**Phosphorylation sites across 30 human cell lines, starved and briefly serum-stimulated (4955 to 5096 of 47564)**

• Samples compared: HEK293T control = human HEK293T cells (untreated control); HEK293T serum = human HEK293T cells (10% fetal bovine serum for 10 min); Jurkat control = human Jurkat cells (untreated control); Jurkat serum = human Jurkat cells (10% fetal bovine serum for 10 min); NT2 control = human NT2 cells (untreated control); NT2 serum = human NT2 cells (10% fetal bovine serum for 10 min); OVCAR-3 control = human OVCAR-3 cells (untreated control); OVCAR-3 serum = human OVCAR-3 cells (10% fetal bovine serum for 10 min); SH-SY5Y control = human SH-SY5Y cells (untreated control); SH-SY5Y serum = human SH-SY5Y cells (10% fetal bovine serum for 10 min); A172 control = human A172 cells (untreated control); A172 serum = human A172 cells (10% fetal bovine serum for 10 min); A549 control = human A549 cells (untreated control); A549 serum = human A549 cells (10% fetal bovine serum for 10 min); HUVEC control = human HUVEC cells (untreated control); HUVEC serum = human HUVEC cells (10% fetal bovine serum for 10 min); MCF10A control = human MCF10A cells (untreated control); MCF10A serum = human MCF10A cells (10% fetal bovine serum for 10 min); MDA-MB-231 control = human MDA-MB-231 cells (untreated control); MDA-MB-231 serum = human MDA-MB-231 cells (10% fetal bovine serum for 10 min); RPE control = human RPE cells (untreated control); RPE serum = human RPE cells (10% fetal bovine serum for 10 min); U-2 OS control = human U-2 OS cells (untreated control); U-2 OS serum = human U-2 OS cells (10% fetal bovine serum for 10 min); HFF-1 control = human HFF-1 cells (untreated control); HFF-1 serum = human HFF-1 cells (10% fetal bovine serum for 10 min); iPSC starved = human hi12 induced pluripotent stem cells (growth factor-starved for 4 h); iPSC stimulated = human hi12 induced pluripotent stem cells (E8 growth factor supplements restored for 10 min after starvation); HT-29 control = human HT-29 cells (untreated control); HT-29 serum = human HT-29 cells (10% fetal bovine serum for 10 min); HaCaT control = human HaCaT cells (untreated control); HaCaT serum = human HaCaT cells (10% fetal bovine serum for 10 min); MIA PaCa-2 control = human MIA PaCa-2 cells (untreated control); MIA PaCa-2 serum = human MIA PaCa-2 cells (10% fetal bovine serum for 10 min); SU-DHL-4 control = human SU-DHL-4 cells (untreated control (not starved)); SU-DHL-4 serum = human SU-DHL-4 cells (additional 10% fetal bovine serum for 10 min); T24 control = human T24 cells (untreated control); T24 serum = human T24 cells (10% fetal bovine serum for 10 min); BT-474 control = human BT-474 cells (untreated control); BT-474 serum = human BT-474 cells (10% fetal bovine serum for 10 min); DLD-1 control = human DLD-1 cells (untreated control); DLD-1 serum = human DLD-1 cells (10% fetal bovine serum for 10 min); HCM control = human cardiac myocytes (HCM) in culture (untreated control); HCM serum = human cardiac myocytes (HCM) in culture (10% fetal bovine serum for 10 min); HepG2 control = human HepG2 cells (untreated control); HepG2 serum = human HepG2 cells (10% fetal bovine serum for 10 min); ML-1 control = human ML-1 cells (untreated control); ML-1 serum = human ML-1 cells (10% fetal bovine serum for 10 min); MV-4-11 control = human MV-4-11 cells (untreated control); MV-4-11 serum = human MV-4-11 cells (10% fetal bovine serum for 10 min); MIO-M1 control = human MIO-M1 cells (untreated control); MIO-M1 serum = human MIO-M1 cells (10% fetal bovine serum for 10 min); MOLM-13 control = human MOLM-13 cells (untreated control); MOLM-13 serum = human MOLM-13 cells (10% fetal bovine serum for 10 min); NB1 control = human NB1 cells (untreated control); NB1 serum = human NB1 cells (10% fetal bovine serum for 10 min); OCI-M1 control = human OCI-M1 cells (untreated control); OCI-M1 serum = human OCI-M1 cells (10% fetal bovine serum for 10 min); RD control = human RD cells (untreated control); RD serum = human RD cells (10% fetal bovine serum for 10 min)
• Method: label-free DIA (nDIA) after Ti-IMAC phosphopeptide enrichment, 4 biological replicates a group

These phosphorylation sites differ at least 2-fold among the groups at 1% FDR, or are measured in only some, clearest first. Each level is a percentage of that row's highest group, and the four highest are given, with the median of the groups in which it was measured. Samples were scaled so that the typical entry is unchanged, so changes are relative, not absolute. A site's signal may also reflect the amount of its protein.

• RRP36 S73, Ribosomal RNA processing protein 36 homolog [Q96EU6]  NT2 serum (100), HaCaT serum (83), NT2 control (83), Jurkat control (81), median of 60 (13)
• PRR11 S40, Proline-rich protein 11 [Q96HE9]  BT-474 serum (100), BT-474 control (91), MIO-M1 serum (43), MIO-M1 control (36), median of 60 (14)
• PLPP6 S70, Polyisoprenoid diphosphate/phosphate phosphohydrolase PLPP6 [Q8IY26]  HepG2 control (100), HepG2 serum (67), MCF10A control (60), MIA PaCa-2 serum (51), median of 60 (9)
• SYNE2 S4108, Nesprin-2 [Q8WXH0]  RPE serum (100), SH-SY5Y serum (78), RPE control (75), MDA-MB-231 serum (60), median of 44 (39)
• RAB11FIP2 S388, Rab11 family-interacting protein 2 [Q7L804]  OVCAR-3 serum (100), OVCAR-3 control (45), T24 serum (42), MIA PaCa-2 serum (39), median of 44 (4)
• SSH2 S487, Protein phosphatase Slingshot homolog 2 [Q76I76]  SU-DHL-4 control (100), SU-DHL-4 serum (84), NB1 control (72), MCF10A control (66), median of 56 (31)
• SRPK2 S494, SRSF protein kinase 2 [P78362]  OVCAR-3 serum (100), Jurkat control (91), T24 serum (73), MIA PaCa-2 serum (72), median of 52 (26)
• STAT5B S128, Signal transducer and activator of transcription 5B [P51692]  SU-DHL-4 control (100), SU-DHL-4 serum (86), OCI-M1 serum (83), OCI-M1 control (70), median of 54 (9)
• PLEKHM3 S152, Pleckstrin homology domain-containing family M member 3 [Q6ZWE6]  HCM serum (100), HepG2 control (72), HFF-1 serum (70), HFF-1 control (66), median of 56 (10)
• APC S2789, Adenomatous polyposis coli protein [P25054]  OVCAR-3 control (100), HEK293T serum (77), HEK293T control (74), SH-SY5Y control (74), median of 50 (20)
• STK26 T327, Serine/threonine-protein kinase 26 [Q9P289]  MCF10A serum (100), HEK293T serum (93), MCF10A control (92), HaCaT serum (81), median of 56 (31)
• AP2A1 S518, AP-2 complex subunit alpha-1 [O95782]  HFF-1 serum (100), HFF-1 control (82), HCM control (74), HCM serum (57), median of 30 (11)
• PRKDC S1790, DNA-dependent protein kinase catalytic subunit [P78527]  MCF10A serum (100), MCF10A control (94), ML-1 control (83), MOLM-13 serum (48), median of 60 (10)
• MKI67 T1091, Proliferation marker protein Ki-67 [P46013]  DLD-1 serum (100), HaCaT serum (76), HaCaT control (49), DLD-1 control (46), median of 56 (9)
• PIMREG T74, Protein PIMREG [Q9BSJ6]  MIA PaCa-2 serum (100), NB1 control (95), iPSC stimulated (92), MIA PaCa-2 control (90), median of 46 (27)
• AGFG1 S162, Arf-GAP domain and FG repeat-containing protein 1 [P52594]  HFF-1 serum (100), HCM serum (92), RPE serum (81), OVCAR-3 serum (59), median of 56 (5)
• SUN2 S54, SUN domain-containing protein 2 [Q9UH99]  HUVEC serum (100), RPE control (86), A172 serum (76), RPE serum (71), median of 58 (10)
• SLC9A1 S599, Sodium/hydrogen exchanger 1 [P19634]  HUVEC control (100), MCF10A control (99), HFF-1 control (92), HFF-1 serum (87), median of 58 (18)
• CCDC86 S128, Coiled-coil domain-containing protein 86 [Q9H6F5]  RD control (100), NT2 serum (86), HepG2 control (84), RD serum (84), median of 58 (18)
• DNMT1 S1105, DNA (cytosine-5)-methyltransferase 1 [P26358]  Jurkat serum (100), OCI-M1 control (100), Jurkat control (97), OCI-M1 serum (72), median of 58 (18)
• KIF1A S1370, Kinesin-like protein KIF1A [Q12756]  iPSC stimulated (100), BT-474 serum (80), BT-474 control (74), iPSC starved (56), median of 22 (24)
• CLSPN S1289, Claspin [Q9HAW4]  NT2 control (100), T24 control (98), NT2 serum (91), MOLM-13 control (87), median of 60 (53)
• REPS1 S736, RalBP1-associated Eps domain-containing protein 1 [Q96D71]  HCM serum (100), HCM control (91), HFF-1 serum (89), MIO-M1 serum (38), median of 60 (8)
• CAMK2B T311, Calcium/calmodulin-dependent protein kinase type II subunit beta [Q13554]  HCM serum (100), HCM control (76), HFF-1 serum (39), HFF-1 control (32), median of 30 (2)
• CLMP S319, CXADR-like membrane protein [Q9H6B4]  HFF-1 serum (100), HCM serum (80), HCM control (64), MIO-M1 serum (45), median of 16 (13)
• MAP3K2 S344, Mitogen-activated protein kinase kinase kinase 2 [Q9Y2U5]  A549 control (100), Jurkat control (76), Jurkat serum (67), U-2 OS control (61), median of 58 (10)
• HIC1 S731, Hypermethylated in cancer 1 protein [Q14526]  HCM control (100), HCM serum (95), HFF-1 control (80), HFF-1 serum (63), median of 38 (10)
• FKBP5 S13, Peptidyl-prolyl cis-trans isomerase FKBP5 [Q13451]  MCF10A serum (100), MCF10A control (86), SU-DHL-4 serum (53), HepG2 control (50), median of 50 (7)
• TYMS S114, Thymidylate synthase [P04818]  U-2 OS control (100), U-2 OS serum (76), MOLM-13 serum (44), Jurkat serum (41), median of 42 (9)
• PAK6 S165, Serine/threonine-protein kinase PAK 6 [Q9NQU5]  MCF10A serum (100), MCF10A control (63), BT-474 serum (42), DLD-1 serum (41), median of 26 (7)
• PRRC2B S416, Protein PRRC2B [Q5JSZ5]  DLD-1 serum (100), HaCaT serum (97), HCM serum (92), HT-29 control (86), median of 60 (32)
• ANKHD1 S1679, Ankyrin repeat and KH domain-containing protein 1 [Q8IWZ3]  NT2 control (100), NT2 serum (82), BT-474 serum (76), BT-474 control (74), median of 46 (35)
• KIAA1671 S465, Uncharacterized protein KIAA1671 [Q9BY89]  MCF10A serum (100), MCF10A control (68), RPE serum (60), RPE control (40), median of 50 (9)
• THOC2 S1486, THO complex subunit 2 [Q8NI27]  Jurkat serum (100), Jurkat control (100), HEK293T control (85), HEK293T serum (55), median of 58 (7)
• MKI67 T2065, Proliferation marker protein Ki-67 [P46013]  DLD-1 serum (100), HaCaT serum (76), HaCaT control (49), DLD-1 control (46), median of 56 (9)
• SP100 S394, Nuclear autoantigen Sp-100 [P23497]  HCM serum (100), HCM control (71), HFF-1 serum (46), HT-29 control (40), median of 44 (6)
• CDK13 S525, Cyclin-dependent kinase 13 [Q14004]  SU-DHL-4 control (100), HFF-1 control (85), SU-DHL-4 serum (83), HaCaT control (81), median of 60 (47)
• OBI1 S526, ORC ubiquitin ligase 1 [Q5W0B1]  Jurkat control (100), Jurkat serum (90), A172 serum (57), MDA-MB-231 serum (50), median of 52 (14)
• TRIO S2631, Triple functional domain protein [O75962]  NB1 serum (100), HFF-1 serum (86), A172 serum (62), NB1 control (58), median of 52 (16)
• PHC1 S786, Polyhomeotic-like protein 1 [P78364]  iPSC starved (100), iPSC stimulated (98), SH-SY5Y serum (88), SH-SY5Y control (86), median of 54 (11)
• LATS1 S37, Serine/threonine-protein kinase LATS1 [O95835]  HEK293T control (100), HEK293T serum (72), DLD-1 control (62), ML-1 control (47), median of 50 (12)
• KIDINS220 S1718, Kinase D-interacting substrate of 220 kDa [Q9ULH0]  NB1 control (100), SH-SY5Y control (92), NT2 control (87), HFF-1 control (73), median of 44 (24)
• USP37 S210, Ubiquitin carboxyl-terminal hydrolase 37 [Q86T82]  MDA-MB-231 serum (100), U-2 OS serum (97), MV-4-11 control (91), BT-474 serum (82), median of 52 (14)
• HAUS6 S867, HAUS augmin-like complex subunit 6 [Q7Z4H7]  OVCAR-3 serum (100), Jurkat serum (86), Jurkat control (70), DLD-1 serum (64), median of 52 (16)
• ITPRID2 T442, Protein ITPRID2 [P28290]  RD control (100), MDA-MB-231 serum (96), RD serum (91), T24 control (84), median of 54 (17)
• HPS4 S355, BLOC-3 complex member HPS4 [Q9NQG7]  HFF-1 serum (100), RPE serum (69), U-2 OS serum (66), HCM serum (62), median of 58 (29)
• RAB11FIP5 S307, Rab11 family-interacting protein 5 [Q9BXF6]  HFF-1 control (100), HFF-1 serum (63), MDA-MB-231 serum (62), MDA-MB-231 control (56), median of 52 (20)
• PRR36 S221, Proline-rich protein 36 [Q9H6K5]  NB1 control (100), SH-SY5Y serum (95), A172 control (93), SH-SY5Y control (85), median of 36 (6)
• ASH1L S1162, Histone-lysine N-methyltransferase ASH1L [Q9NR48]  MCF10A control (100), MCF10A serum (78), NB1 serum (72), NB1 control (66), median of 56 (20)
• ATXN2 S697, Ataxin-2 [Q99700]  HCM serum (100), HFF-1 serum (84), HCM control (68), HFF-1 control (42), median of 32 (25)
• HDGF S202, Hepatoma-derived growth factor [P51858]  HT-29 serum (100), MIA PaCa-2 serum (81), MIA PaCa-2 control (78), HT-29 control (71), median of 50 (5)
• CAMSAP1 S470, Calmodulin-regulated spectrin-associated protein 1 [Q5T5Y3]  OVCAR-3 control (100), OVCAR-3 serum (93), SH-SY5Y control (89), MIO-M1 control (89), median of 46 (49)
• CCDC9B S392, Coiled-coil domain-containing protein 9B [Q6ZUT6]  RPE serum (100), A172 serum (87), A172 control (83), RPE control (78), median of 44 (21)
• TNIK T581, TRAF2 and NCK-interacting protein kinase [Q9UKE5]  HCM control (100), HT-29 control (85), iPSC stimulated (83), HT-29 serum (77), median of 44 (7)
• ARID1B S508, AT-rich interactive domain-containing protein 1B [Q8NFD5]  iPSC stimulated (100), iPSC starved (97), HFF-1 serum (80), RPE serum (78), median of 56 (33)
• TACC1 S276, Transforming acidic coiled-coil-containing protein 1 [O75410]  OCI-M1 serum (100), U-2 OS serum (97), RPE serum (70), OCI-M1 control (57), median of 54 (10)
• RALGAPA2 S820, Ral GTPase-activating protein subunit alpha-2 [Q2PPJ7]  MCF10A control (100), MCF10A serum (84), ML-1 control (44), ML-1 serum (40), median of 52 (7)
• PKP3 S313, Plakophilin-3 [Q9Y446]  DLD-1 serum (100), A549 serum (89), OVCAR-3 control (76), OVCAR-3 serum (73), median of 32 (7)
• CBARP S621, Voltage-dependent calcium channel beta subunit-associated regulatory protein [Q8N350]  NT2 control (100), MIA PaCa-2 control (66), T24 serum (62), T24 control (61), median of 22 (13)
• AURKB T35, Aurora kinase B [Q96GD4]  HaCaT serum (100), MDA-MB-231 serum (94), BT-474 control (93), BT-474 serum (79), median of 42 (26)
• SH3PXD2A S1056, SH3 and PX domain-containing protein 2A [Q5TCZ1]  HFF-1 serum (100), HFF-1 control (54), NB1 control (39), HepG2 serum (36), median of 52 (12)
• SRGAP1 S1029, SLIT-ROBO Rho GTPase-activating protein 1 [Q7Z6B7]  HCM serum (100), HFF-1 control (74), HCM control (65), HFF-1 serum (64), median of 50 (8)
• EPB41L2 S87, Band 4.1-like protein 2 [O43491]  HCM serum (100), HCM control (91), HEK293T control (87), RPE serum (75), median of 56 (21)
• OSBPL1A S460, Oxysterol-binding protein-related protein 1 [Q9BXW6]  OCI-M1 serum (100), OCI-M1 control (90), HCM serum (84), HCM control (62), median of 38 (4)
• PRPF38B S529, Pre-mRNA-splicing factor 38B [Q5VTL8]  SU-DHL-4 serum (100), SU-DHL-4 control (85), MIA PaCa-2 control (84), OVCAR-3 control (40), median of 22 (18)
• BCL11A S718, BCL11 transcription factor A [Q9H165]  SU-DHL-4 control (100), SU-DHL-4 serum (85), MV-4-11 control (19), MV-4-11 serum (19), median of 30 (5)
• SH3BP5L S350, SH3 domain-binding protein 5-like [Q7L8J4]  SH-SY5Y control (100), NT2 control (82), T24 control (35), T24 serum (31), median of 28 (14)
• SRPK2 S497, SRSF protein kinase 2 [P78362]  OVCAR-3 serum (100), Jurkat control (93), MIA PaCa-2 serum (72), A172 control (69), median of 50 (26)
• IRF6 S47, Interferon regulatory factor 6 [O14896]  MCF10A control (100), HaCaT control (89), MCF10A serum (75), HaCaT serum (64), median of 20 (<1)
• CDR2L S344, Cerebellar degeneration-related protein 2-like [Q86X02]  OVCAR-3 control (100), OVCAR-3 serum (72), NB1 serum (31), ML-1 serum (25), median of 34 (8)
• ZC3H13 S346, Zinc finger CCCH domain-containing protein 13 [Q5T200]  SU-DHL-4 control (100), SU-DHL-4 serum (95), HEK293T control (75), Jurkat control (64), median of 58 (11)
• PLEKHO2 S217, Pleckstrin homology domain-containing family O member 2 [Q8TD55]  HFF-1 serum (100), HFF-1 control (60), MOLM-13 serum (59), A172 serum (52), median of 30 (22)
• RHBDF1 S92, Inactive rhomboid protein 1 [Q96CC6]  HCM control (100), HT-29 control (49), HCM serum (49), BT-474 control (41), median of 42 (3)
• FBRSL1 T989, Fibrosin-1-like protein [Q9HCM7]  BT-474 control (100), BT-474 serum (93), SH-SY5Y control (88), HEK293T control (85), median of 42 (17)
• APBA1 S568, Amyloid-beta A4 precursor protein-binding family A member 1 [Q02410]  HCM control (100), HUVEC control (94), HCM serum (89), HFF-1 control (84), median of 44 (8)
• RBM12B S638, RNA-binding protein 12B [Q8IXT5]  HaCaT control (100), SU-DHL-4 control (90), T24 serum (86), SU-DHL-4 serum (83), median of 52 (18)
• ABCC4 S668, ATP-binding cassette sub-family C member 4 [O15439]  HFF-1 control (100), A549 control (68), OCI-M1 serum (58), SU-DHL-4 control (58), median of 60 (12)
• GGA2 S177, ADP-ribosylation factor-binding protein GGA2 [Q9UJY4]  ML-1 serum (100), HCM serum (90), HepG2 serum (88), RPE serum (81), median of 58 (3)
• IFIT3 S203, Interferon-induced protein with tetratricopeptide repeats 3 [O14879]  MDA-MB-231 serum (100), MDA-MB-231 control (89), RD control (87), RD serum (81), median of 38 (13)
• NFXL1 S65, NF-X1-type zinc finger protein NFXL1 [Q6ZNB6]  OVCAR-3 control (100), Jurkat control (95), Jurkat serum (95), HEK293T serum (88), median of 60 (35)
• LPP S116, Lipoma-preferred partner [Q93052]  HFF-1 control (100), MCF10A control (79), MCF10A serum (74), RPE serum (58), median of 54 (16)
• MDC1 T1485, Mediator of DNA damage checkpoint protein 1 [Q14676]  HepG2 serum (100), MCF10A control (91), BT-474 serum (90), HEK293T serum (83), median of 46 (32)
• KRT5 S574, Keratin, type II cytoskeletal 5 [P13647]  HaCaT control (100), MCF10A control (46), HaCaT serum (36), MCF10A serum (27), median of 6 (27)
• PLEKHA3 S289, Pleckstrin homology domain-containing family A member 3 [Q9HB20]  HCM serum (100), ML-1 serum (71), MIO-M1 serum (62), MOLM-13 serum (61), median of 44 (15)
• ATP8B2 S1169, Phospholipid-transporting ATPase ID [P98198]  HFF-1 control (100), HFF-1 serum (87), HCM control (74), HCM serum (63), median of 44 (14)
• BRD4 S1051, Bromodomain-containing protein 4 [O60885]  SU-DHL-4 control (100), SU-DHL-4 serum (98), HaCaT serum (13), NT2 serum (11), median of 52 (4)
• SIPA1L2 S1652, Signal-induced proliferation-associated 1-like protein 2 [Q9P2F8]  OVCAR-3 serum (100), OVCAR-3 control (86), NT2 control (51), NT2 serum (40), median of 32 (7)
• AHNAK T4430, Neuroblast differentiation-associated protein AHNAK [Q09666]  A172 serum (100), HUVEC serum (80), HFF-1 serum (71), A172 control (56), median of 32 (18)
• MARCKS S46, Myristoylated alanine-rich C-kinase substrate [P29966]  HaCaT serum (100), T24 serum (89), T24 control (89), HaCaT control (84), median of 50 (3)
• LMNB2 S407, Lamin-B2 [Q03252]  T24 control (100), HaCaT control (84), T24 serum (82), HaCaT serum (73), median of 60 (22)
• MAP1A S1288, Microtubule-associated protein 1A [P78559]  HFF-1 control (100), HFF-1 serum (77), MIO-M1 serum (62), ML-1 control (57), median of 32 (19)
• ZBTB33 T251, Transcriptional regulator Kaiso [Q86T24]  MV-4-11 control (100), MV-4-11 serum (100), MOLM-13 serum (82), MOLM-13 control (80), median of 50 (5)
• PLCE1 S490, 1-phosphatidylinositol 4,5-bisphosphate phosphodiesterase epsilon-1 [Q9P212]  A549 control (100), A549 serum (87), OVCAR-3 control (86), ML-1 control (74), median of 28 (40)
• CDK14 S78, Cyclin-dependent kinase 14 [O94921]  HFF-1 serum (100), U-2 OS serum (71), ML-1 serum (67), MIO-M1 serum (45), median of 40 (14)
• COBLL1 T260, Cordon-bleu protein-like 1 [Q53SF7]  HepG2 control (100), HepG2 serum (93), HaCaT control (72), MCF10A control (68), median of 44 (14)
• SPAG9 T595, C-Jun-amino-terminal kinase-interacting protein 4 [O60271]  HFF-1 serum (100), HCM serum (98), BT-474 serum (98), BT-474 control (95), median of 50 (21)
• PIK3C2A S1281, Phosphatidylinositol 4-phosphate 3-kinase C2 domain-containing subunit alpha [O00443]  MCF10A serum (100), HCM control (79), HepG2 serum (67), HepG2 control (54), median of 48 (5)
• ILF3 S482, Interleukin enhancer-binding factor 3 [Q12906]  OCI-M1 control (100), SU-DHL-4 serum (98), OCI-M1 serum (71), Jurkat control (62), median of 60 (33)
• JUND S100, Transcription factor JunD [P17535]  MIA PaCa-2 serum (100), MIA PaCa-2 control (71), U-2 OS serum (54), U-2 OS control (52), median of 60 (15)
• RAB44 S115, Ras-related protein Rab-44 [Q7Z6P3]  MOLM-13 control (100), MOLM-13 serum (95), MV-4-11 serum (55), MV-4-11 control (54), median of 10 (1)
• TIMM8A S96, Mitochondrial import inner membrane translocase subunit Tim8 A [O60220]  MOLM-13 serum (100), MOLM-13 control (95), OCI-M1 control (33), Jurkat serum (30), median of 50 (6)
• SOX4 S354, Transcription factor SOX-4 [Q06945]  SH-SY5Y control (100), SH-SY5Y serum (89), HT-29 control (64), HT-29 serum (53), median of 52 (7)
• PARD3B T695, Partitioning defective 3 homolog B [Q8TEW8]  HFF-1 control (100), HFF-1 serum (55), RPE control (31), OVCAR-3 control (24), median of 28 (3)
• SETD2 T1872, Histone-lysine N-methyltransferase SETD2 [Q9BYW2]  SU-DHL-4 control (100), SU-DHL-4 serum (90), HEK293T control (55), NT2 control (54), median of 42 (3)
• SSH1 S576, Protein phosphatase Slingshot homolog 1 [Q8WYL5]  RPE control (100), HCM control (99), HCM serum (98), RPE serum (61), median of 60 (12)
• ABL2 S602, Tyrosine-protein kinase ABL2 [P42684]  MDA-MB-231 serum (100), HUVEC control (100), HUVEC serum (83), U-2 OS serum (76), median of 44 (25)
• MICAL1 S1057, [F-actin]-monooxygenase MICAL1 [Q8TDZ2]  MOLM-13 serum (100), MOLM-13 control (91), MIO-M1 serum (64), RPE serum (54), median of 46 (4)
• JAKMIP1 S382, Janus kinase and microtubule-interacting protein 1 [Q96N16]  NB1 serum (100), NB1 control (94), Jurkat control (13), SH-SY5Y serum (13), median of 12 (3)
• DECR2 S287, Peroxisomal 2,4-dienoyl-CoA reductase [(3E)-enoyl-CoA-producing] [Q9NUI1]  MIA PaCa-2 serum (100), MIA PaCa-2 control (91), HUVEC serum (53), HFF-1 control (48), median of 28 (26)
• ZNF777 S47, Zinc finger protein 777 [Q9ULD5]  BT-474 serum (100), BT-474 control (77), NB1 serum (55), NB1 control (48), median of 56 (21)
• RECQL T190, ATP-dependent DNA helicase Q1 [P46063]  DLD-1 serum (100), DLD-1 control (86), MIO-M1 control (66), SU-DHL-4 control (61), median of 38 (26)
• APBA2 S11, Amyloid-beta A4 precursor protein-binding family A member 2 [Q99767]  NB1 serum (100), HCM serum (32), ML-1 serum (26), HEK293T serum (26), median of 32 (5)
• RALGAPA2 S981, Ral GTPase-activating protein subunit alpha-2 [Q2PPJ7]  HT-29 serum (100), ML-1 control (94), HT-29 control (90), OVCAR-3 control (77), median of 50 (10)
• AKAP9 S1765, A-kinase anchor protein 9 [Q99996]  Jurkat control (100), Jurkat serum (73), OCI-M1 control (34), MIO-M1 serum (20), median of 44 (7)
• PPA1 S250, Inorganic pyrophosphatase [Q15181]  Jurkat control (100), Jurkat serum (98), OCI-M1 serum (38), OCI-M1 control (35), median of 36 (9)
• SP3 S73, Transcription factor Sp3 [Q02447]  U-2 OS serum (100), U-2 OS control (80), A172 serum (79), iPSC stimulated (68), median of 60 (36)
• LIG1 S91, DNA ligase 1 [P18858]  SU-DHL-4 serum (100), SU-DHL-4 control (92), U-2 OS control (60), HT-29 control (58), median of 60 (18)
• KANSL1 S1045, KAT8 regulatory NSL complex subunit 1 [Q7Z3B3]  Jurkat serum (100), Jurkat control (82), MOLM-13 serum (49), OCI-M1 control (49), median of 50 (11)
• SPTBN1 S2074, Spectrin beta chain, non-erythrocytic 1 [Q01082]  DLD-1 serum (100), HepG2 serum (67), HepG2 control (58), DLD-1 control (58), median of 32 (3)
• RUNX2 S28, Runt-related transcription factor 2 [Q13950]  DLD-1 serum (100), DLD-1 control (91), MV-4-11 serum (79), MOLM-13 serum (78), median of 38 (12)
• EIF4G1 S1209, Eukaryotic translation initiation factor 4 gamma 1 [Q04637]  HT-29 serum (100), HaCaT serum (99), MIA PaCa-2 control (93), MIA PaCa-2 serum (90), median of 58 (3)
• RBM12B S98, RNA-binding protein 12B [Q8IXT5]  OCI-M1 control (100), OCI-M1 serum (89), NB1 control (75), NB1 serum (74), median of 58 (41)
• STK38 S264, Serine/threonine-protein kinase 38 [Q15208]  HFF-1 serum (100), HFF-1 control (72), A549 control (33), HEK293T serum (32), median of 58 (10)
• DCLK1 S307, Serine/threonine-protein kinase DCLK1 [O15075]  HCM serum (100), HCM control (81), NB1 serum (25), NB1 control (25), median of 28 (3)
• ZNF608 S782, Zinc finger protein 608 [Q9ULD9]  SU-DHL-4 control (100), U-2 OS control (90), SU-DHL-4 serum (84), U-2 OS serum (81), median of 42 (14)
• USP24 S2081, Ubiquitin carboxyl-terminal hydrolase 24 [Q9UPU5]  MCF10A control (100), NT2 serum (94), Jurkat serum (90), NT2 control (86), median of 42 (30)
• CDK16 S138, Cyclin-dependent kinase 16 [Q00536]  HFF-1 control (100), HUVEC control (91), HFF-1 serum (81), HUVEC serum (77), median of 60 (32)
• JCAD S885, Junctional cadherin 5-associated protein [Q9P266]  HFF-1 control (100), HFF-1 serum (50), HUVEC control (37), ML-1 control (30), median of 28 (8)
• CDK14 S24, Cyclin-dependent kinase 14 [O94921]  MIO-M1 serum (100), ML-1 serum (89), ML-1 control (81), MIO-M1 control (77), median of 46 (23)
• LRBA S1261, Lipopolysaccharide-responsive and beige-like anchor protein [P50851]  HT-29 control (100), HUVEC control (91), BT-474 serum (80), HT-29 serum (74), median of 58 (17)
• RLF S1228, Zinc finger protein Rlf [Q13129]  MV-4-11 serum (100), NT2 serum (95), MOLM-13 serum (74), MOLM-13 control (66), median of 18 (33)
• U2SURP S811, U2 snRNP-associated SURP motif-containing protein [O15042]  SH-SY5Y control (100), HEK293T control (97), MIA PaCa-2 serum (88), MIA PaCa-2 control (80), median of 32 (17)
• IGDCC4 S1238, Immunoglobulin superfamily DCC subclass member 4 [Q8TDY8]  HFF-1 control (100), RD control (69), RD serum (55), MIO-M1 control (32), median of 24 (3)
• SLC14A1 S12, Urea transporter 1 [Q13336]  HCM control (100), HCM serum (98), RPE control (10), RPE serum (7), median of 12 (<1)
• SETX S947, Probable helicase senataxin [Q7Z333]  HaCaT control (100), HaCaT serum (98), SU-DHL-4 control (88), SU-DHL-4 serum (80), median of 60 (2)
• EFNB1 S281, Ephrin-B1 [P98172]  HT-29 serum (100), HT-29 control (94), MCF10A serum (85), MCF10A control (77), median of 48 (10)
• PLEKHM2 S532, Pleckstrin homology domain-containing family M member 2 [Q8IWE5]  HCM serum (100), HCM control (91), HFF-1 serum (78), RPE serum (45), median of 48 (7)
• FAM91A1 S754, Protein FAM91A1 [Q658Y4]  MOLM-13 control (100), MOLM-13 serum (95), HCM control (42), MDA-MB-231 control (39), median of 44 (8)
• TBC1D23 S520, TBC1 domain family member 23 [Q9NUY8]  HUVEC serum (100), HUVEC control (62), MIO-M1 serum (59), T24 serum (56), median of 52 (10)
• ASH1L S1170, Histone-lysine N-methyltransferase ASH1L [Q9NR48]  MCF10A control (100), MCF10A serum (78), NB1 serum (72), NB1 control (66), median of 56 (19)
• ACD S316, Adrenocortical dysplasia protein homolog [Q96AP0]  SU-DHL-4 control (100), SU-DHL-4 serum (79), Jurkat control (62), Jurkat serum (52), median of 46 (5)
• PHF8 S969, Histone lysine demethylase PHF8 [Q9UPP1]  SU-DHL-4 control (100), HepG2 control (87), SU-DHL-4 serum (77), HaCaT control (73), median of 38 (38)